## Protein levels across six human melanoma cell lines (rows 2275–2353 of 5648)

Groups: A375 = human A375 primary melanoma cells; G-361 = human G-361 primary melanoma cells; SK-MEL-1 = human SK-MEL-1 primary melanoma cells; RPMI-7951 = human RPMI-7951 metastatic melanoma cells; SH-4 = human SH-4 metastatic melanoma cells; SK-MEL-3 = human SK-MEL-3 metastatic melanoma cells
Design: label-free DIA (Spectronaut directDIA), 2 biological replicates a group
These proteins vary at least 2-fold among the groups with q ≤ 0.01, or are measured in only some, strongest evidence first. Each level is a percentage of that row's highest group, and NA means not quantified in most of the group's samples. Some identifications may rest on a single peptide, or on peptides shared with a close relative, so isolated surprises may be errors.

Long-chain fatty acid transport protein 1 (SLC27A1): A375 = 37, G-361 = 100, SK-MEL-1 = 50, RPMI-7951 = 29, SH-4 = 70, SK-MEL-3 = 20; Peptidyl-prolyl cis-trans isomerase NIMA-interacting 4 (PIN4): A375 = 58, G-361 = 100, SK-MEL-1 = 28, RPMI-7951 = 36, SH-4 = 96, SK-MEL-3 = 48; Kinesin-like protein KIF13A (KIF13A): A375 = 38, G-361 = 33, SK-MEL-1 = 30, RPMI-7951 = 71, SH-4 = 26, SK-MEL-3 = 100; Disco-interacting protein 2 homolog C (DIP2C): A375 = 22, G-361 = 42, SK-MEL-1 = 100, RPMI-7951 = 49, SH-4 = 35, SK-MEL-3 = 29; Protein GOLM2 (GOLM2): A375 = 51, G-361 = 67, SK-MEL-1 = 95, RPMI-7951 = 100, SH-4 = 27, SK-MEL-3 = 27; 1-acylglycerol-3-phosphate O-acyltransferase ABHD5 (ABHD5): A375 = 100, G-361 = 68, SK-MEL-1 = 72, RPMI-7951 = 25, SH-4 = 51, SK-MEL-3 = 40; 2-(3-amino-3-carboxypropyl)histidine synthase subunit 2 (DPH2): A375 = 100, G-361 = 41, SK-MEL-1 = 19, RPMI-7951 = 35, SH-4 = 32, SK-MEL-3 = 57; Clustered mitochondria protein homolog (CLUH): A375 = 47, G-361 = 48, SK-MEL-1 = 79, RPMI-7951 = 30, SH-4 = 100, SK-MEL-3 = 64; ADP-ribosylation factor-like protein 8B (ARL8B): A375 = 25, G-361 = 62, SK-MEL-1 = 59, RPMI-7951 = 41, SH-4 = 42, SK-MEL-3 = 100; DmX-like protein 1 (DMXL1): A375 = 48, G-361 = 56, SK-MEL-1 = 48, RPMI-7951 = 25, SH-4 = 57, SK-MEL-3 = 100.
[F-actin]-monooxygenase MICAL3 (MICAL3): A375 = 50, G-361 = 71, SK-MEL-1 = 96, RPMI-7951 = 32, SH-4 = 100, SK-MEL-3 = 36; Oxidation resistance protein 1 (OXR1): A375 = 43, G-361 = 36, SK-MEL-1 = 100, RPMI-7951 = 37, SH-4 = 54, SK-MEL-3 = 28; Short/branched chain specific acyl-CoA dehydrogenase, mitochondrial (ACADSB): A375 = 85, G-361 = 55, SK-MEL-1 = 100, RPMI-7951 = 32, SH-4 = 50, SK-MEL-3 = 39; HIRA-interacting protein 3 (HIRIP3): A375 = 92, G-361 = 29, SK-MEL-1 = 99, RPMI-7951 = 75, SH-4 = 100, SK-MEL-3 = 52; 7-dehydrocholesterol reductase (DHCR7): A375 = 15, G-361 = 39, SK-MEL-1 = 63, RPMI-7951 = 22, SH-4 = 97, SK-MEL-3 = 100; Trifunctional enzyme subunit beta, mitochondrial (HADHB): A375 = 33, G-361 = 82, SK-MEL-1 = 53, RPMI-7951 = 49, SH-4 = 52, SK-MEL-3 = 100; Membrane cofactor protein (CD46): A375 = 33, G-361 = 30, SK-MEL-1 = 20, RPMI-7951 = 70, SH-4 = 54, SK-MEL-3 = 100; 12S rRNA N(4)-cytidine methyltransferase METTL15 (METTL15): A375 = 50, G-361 = 64, SK-MEL-1 = 96, RPMI-7951 = 39, SH-4 = 100, SK-MEL-3 = 24; GPI ethanolamine phosphate transferase 2, catalytic subunit (PIGG): A375 = 47, G-361 = 20, SK-MEL-1 = 18, RPMI-7951 = 55, SH-4 = 100, SK-MEL-3 = 43; Ubiquitin carboxyl-terminal hydrolase 25 (USP25): A375 = 28, G-361 = 29, SK-MEL-1 = 92, RPMI-7951 = 61, SH-4 = 16, SK-MEL-3 = 100.
Pleckstrin homology domain-containing family G member 5 (PLEKHG5): A375 = 100, G-361 = 23, SK-MEL-1 = NA, RPMI-7951 = NA, SH-4 = NA, SK-MEL-3 = 17; Ubiquitin carboxyl-terminal hydrolase 15 (USP15): A375 = 46, G-361 = 45, SK-MEL-1 = 100, RPMI-7951 = 36, SH-4 = 32, SK-MEL-3 = 30; Phosphatidylinositol 3,4,5-trisphosphate 3-phosphatase and dual-specificity protein phosphatase PTEN (PTEN): A375 = 40, G-361 = 20, SK-MEL-1 = 100, RPMI-7951 = 44, SH-4 = 68, SK-MEL-3 = 25; N-alpha-acetyltransferase 20 (NAA20): A375 = 100, G-361 = 69, SK-MEL-1 = 27, RPMI-7951 = 54, SH-4 = 64, SK-MEL-3 = 93; Transmembrane protein 65 (TMEM65): A375 = 28, G-361 = 19, SK-MEL-1 = 50, RPMI-7951 = 73, SH-4 = 100, SK-MEL-3 = 46; Protein OS-9 (OS9): A375 = 25, G-361 = 38, SK-MEL-1 = 100, RPMI-7951 = 44, SH-4 = 45, SK-MEL-3 = 50; Focal adhesion kinase 1 (PTK2): A375 = 61, G-361 = 33, SK-MEL-1 = 46, RPMI-7951 = 40, SH-4 = 100, SK-MEL-3 = 41; Growth factor receptor-bound protein 10 (GRB10): A375 = 41, G-361 = 100, SK-MEL-1 = 100, RPMI-7951 = 58, SH-4 = 32, SK-MEL-3 = 42; Solute carrier family 66 member 3 (SLC66A3): A375 = 11, G-361 = 100, SK-MEL-1 = 44, RPMI-7951 = 71, SH-4 = 90, SK-MEL-3 = 37; Phosphorylase b kinase regulatory subunit alpha, liver isoform (PHKA2): A375 = 41, G-361 = 25, SK-MEL-1 = 100, RPMI-7951 = 32, SH-4 = 70, SK-MEL-3 = 26.
Ephrin type-A receptor 2 (EPHA2): A375 = 33, G-361 = 51, SK-MEL-1 = 91, RPMI-7951 = 100, SH-4 = 39, SK-MEL-3 = 33; 1-phosphatidylinositol 4,5-bisphosphate phosphodiesterase delta-1 (PLCD1): A375 = 100, G-361 = 54, SK-MEL-1 = 40, RPMI-7951 = 43, SH-4 = 25, SK-MEL-3 = 22; Leukemia inhibitory factor (LIF): A375 = 15, G-361 = NA, SK-MEL-1 = 100, RPMI-7951 = 15, SH-4 = 17, SK-MEL-3 = 46; Splicing factor C9orf78 (C9orf78): A375 = 93, G-361 = 100, SK-MEL-1 = 29, RPMI-7951 = 61, SH-4 = 42, SK-MEL-3 = 54; Pleckstrin homology-like domain family A member 2 (PHLDA2): A375 = 25, G-361 = 100, SK-MEL-1 = 98, RPMI-7951 = 51, SH-4 = 83, SK-MEL-3 = 86; Uncharacterized protein C1orf198 (C1orf198): A375 = 38, G-361 = 28, SK-MEL-1 = 24, RPMI-7951 = 100, SH-4 = 30, SK-MEL-3 = 51; Transmembrane protein 135 (TMEM135): A375 = 66, G-361 = 70, SK-MEL-1 = 45, RPMI-7951 = 28, SH-4 = 81, SK-MEL-3 = 100; Transport and Golgi organization protein 1 homolog (MIA3): A375 = 58, G-361 = 50, SK-MEL-1 = 24, RPMI-7951 = 100, SH-4 = 48, SK-MEL-3 = 49; Dimethyladenosine transferase 1, mitochondrial (TFB1M): A375 = 100, G-361 = 54, SK-MEL-1 = 57, RPMI-7951 = 29, SH-4 = 85, SK-MEL-3 = 42; Sphingosine kinase 1 (SPHK1): A375 = 26, G-361 = 100, SK-MEL-1 = 43, RPMI-7951 = 67, SH-4 = 49, SK-MEL-3 = 44.
Rac GTPase-activating protein 1 (RACGAP1): A375 = 33, G-361 = 81, SK-MEL-1 = 97, RPMI-7951 = 56, SH-4 = 100, SK-MEL-3 = 24; Serine incorporator 5 (SERINC5): A375 = 14, G-361 = 100, SK-MEL-1 = 46, RPMI-7951 = NA, SH-4 = 74, SK-MEL-3 = 84; 2',3'-cyclic-nucleotide 3'-phosphodiesterase (CNP): A375 = 41, G-361 = 60, SK-MEL-1 = 36, RPMI-7951 = 26, SH-4 = 28, SK-MEL-3 = 100; Transcription factor MafG (MAFG): A375 = 32, G-361 = 34, SK-MEL-1 = 86, RPMI-7951 = 23, SH-4 = 66, SK-MEL-3 = 100; Transcriptional coactivator YAP1 (YAP1): A375 = 28, G-361 = 45, SK-MEL-1 = 77, RPMI-7951 = 100, SH-4 = 73, SK-MEL-3 = 79; Proteasome inhibitor PI31 subunit (PSMF1): A375 = 49, G-361 = 64, SK-MEL-1 = 28, RPMI-7951 = 73, SH-4 = 73, SK-MEL-3 = 100; Protein kinase C and casein kinase substrate in neurons protein 3 (PACSIN3): A375 = 100, G-361 = 54, SK-MEL-1 = 88, RPMI-7951 = 30, SH-4 = 40, SK-MEL-3 = 44; Kelch domain-containing protein 4 (KLHDC4): A375 = 76, G-361 = 27, SK-MEL-1 = 100, RPMI-7951 = 36, SH-4 = 48, SK-MEL-3 = 33; Phospholysine phosphohistidine inorganic pyrophosphate phosphatase (LHPP): A375 = 100, G-361 = 27, SK-MEL-1 = 50, RPMI-7951 = 73, SH-4 = 31, SK-MEL-3 = 11; Hyccin (HYCC1): A375 = 20, G-361 = 64, SK-MEL-1 = 26, RPMI-7951 = 76, SH-4 = 100, SK-MEL-3 = 71.
Lysosome-associated membrane glycoprotein 1 (LAMP1): A375 = 29, G-361 = 43, SK-MEL-1 = 33, RPMI-7951 = 24, SH-4 = 40, SK-MEL-3 = 100; N-terminal Xaa-Pro-Lys N-methyltransferase 1 (NTMT1): A375 = 77, G-361 = 100, SK-MEL-1 = 31, RPMI-7951 = 41, SH-4 = 59, SK-MEL-3 = 51; WD repeat and HMG-box DNA-binding protein 1 (WDHD1): A375 = 30, G-361 = 50, SK-MEL-1 = 74, RPMI-7951 = 78, SH-4 = 100, SK-MEL-3 = 43; E3 ubiquitin-protein ligase NEDD4 (NEDD4): A375 = 29, G-361 = 100, SK-MEL-1 = 42, RPMI-7951 = 33, SH-4 = 53, SK-MEL-3 = 44; Mitogen-activated protein kinase-binding protein 1 (MAPKBP1): A375 = 45, G-361 = 50, SK-MEL-1 = 100, RPMI-7951 = 18, SH-4 = 59, SK-MEL-3 = 44; Solute carrier family 25 member 33 (SLC25A33): A375 = 24, G-361 = 22, SK-MEL-1 = 100, RPMI-7951 = 18, SH-4 = 71, SK-MEL-3 = 55; Ornithine aminotransferase, mitochondrial (OAT): A375 = 70, G-361 = 50, SK-MEL-1 = 57, RPMI-7951 = 35, SH-4 = 100, SK-MEL-3 = 29; Epsin-1 (EPN1): A375 = 82, G-361 = 31, SK-MEL-1 = 72, RPMI-7951 = 100, SH-4 = 42, SK-MEL-3 = 37; Golgin subfamily A member 3 (GOLGA3): A375 = 100, G-361 = 96, SK-MEL-1 = 33, RPMI-7951 = 70, SH-4 = 40, SK-MEL-3 = 71; Transmembrane protein 237 (TMEM237): A375 = 13, G-361 = 58, SK-MEL-1 = 64, RPMI-7951 = 100, SH-4 = 75, SK-MEL-3 = 86.
Alanine--tRNA ligase, mitochondrial (AARS2): A375 = 50, G-361 = 51, SK-MEL-1 = 100, RPMI-7951 = 34, SH-4 = 90, SK-MEL-3 = 51; Thymidylate synthase (TYMS): A375 = 34, G-361 = 71, SK-MEL-1 = 100, RPMI-7951 = 30, SH-4 = 67, SK-MEL-3 = 42; Kelch-like protein 18 (KLHL18): A375 = 40, G-361 = 46, SK-MEL-1 = 11, RPMI-7951 = 49, SH-4 = 39, SK-MEL-3 = 100; Segment polarity protein dishevelled homolog DVL-2 (DVL2): A375 = 65, G-361 = 51, SK-MEL-1 = 100, RPMI-7951 = 29, SH-4 = 89, SK-MEL-3 = 66; Optineurin (OPTN): A375 = 35, G-361 = 67, SK-MEL-1 = 62, RPMI-7951 = 100, SH-4 = 28, SK-MEL-3 = 52; Pancreatic progenitor cell differentiation and proliferation factor (PPDPF): A375 = 42, G-361 = 75, SK-MEL-1 = 49, RPMI-7951 = 24, SH-4 = 68, SK-MEL-3 = 100; tRNA (adenine(58)-N(1))-methyltransferase non-catalytic subunit TRM6 (TRMT6): A375 = 64, G-361 = 90, SK-MEL-1 = 32, RPMI-7951 = 100, SH-4 = 75, SK-MEL-3 = 100; Phosphorylase b kinase gamma catalytic chain, liver/testis isoform (PHKG2): A375 = 100, G-361 = 48, SK-MEL-1 = 64, RPMI-7951 = 26, SH-4 = 59, SK-MEL-3 = 26; Dual specificity protein phosphatase 12 (DUSP12): A375 = 100, G-361 = 60, SK-MEL-1 = 52, RPMI-7951 = 36, SH-4 = 47, SK-MEL-3 = 32; tRNA (cytosine(34)-C(5))-methyltransferase, mitochondrial (NSUN3): A375 = 23, G-361 = 41, SK-MEL-1 = 67, RPMI-7951 = 21, SH-4 = 100, SK-MEL-3 = 48.
Ceramide synthase 1 (CERS1): A375 = 56, G-361 = 54, SK-MEL-1 = 25, RPMI-7951 = 16, SH-4 = 100, SK-MEL-3 = 95; Syntaxin-5 (STX5): A375 = 58, G-361 = 51, SK-MEL-1 = 30, RPMI-7951 = 100, SH-4 = 36, SK-MEL-3 = 50; Origin recognition complex subunit 6 (ORC6): A375 = 25, G-361 = 41, SK-MEL-1 = 100, RPMI-7951 = 28, SH-4 = 96, SK-MEL-3 = 92; MICOS complex subunit MIC25 (CHCHD6): A375 = 99, G-361 = 85, SK-MEL-1 = 49, RPMI-7951 = 100, SH-4 = 60, SK-MEL-3 = 31; Tumor protein D54 (TPD52L2): A375 = 59, G-361 = 45, SK-MEL-1 = 62, RPMI-7951 = 74, SH-4 = 32, SK-MEL-3 = 100; Receptor-type tyrosine-protein phosphatase S (PTPRS): A375 = 25, G-361 = 56, SK-MEL-1 = 15, RPMI-7951 = 21, SH-4 = 27, SK-MEL-3 = 100; Adenosylhomocysteinase (AHCY): A375 = 33, G-361 = 48, SK-MEL-1 = 100, RPMI-7951 = 38, SH-4 = 91, SK-MEL-3 = 83; Intraflagellar transport protein 74 homolog (IFT74): A375 = 100, G-361 = 29, SK-MEL-1 = 28, RPMI-7951 = 68, SH-4 = 56, SK-MEL-3 = 35; DENN domain-containing protein 2B (DENND2B): A375 = 23, G-361 = 68, SK-MEL-1 = 100, RPMI-7951 = 83, SH-4 = 50, SK-MEL-3 = 42.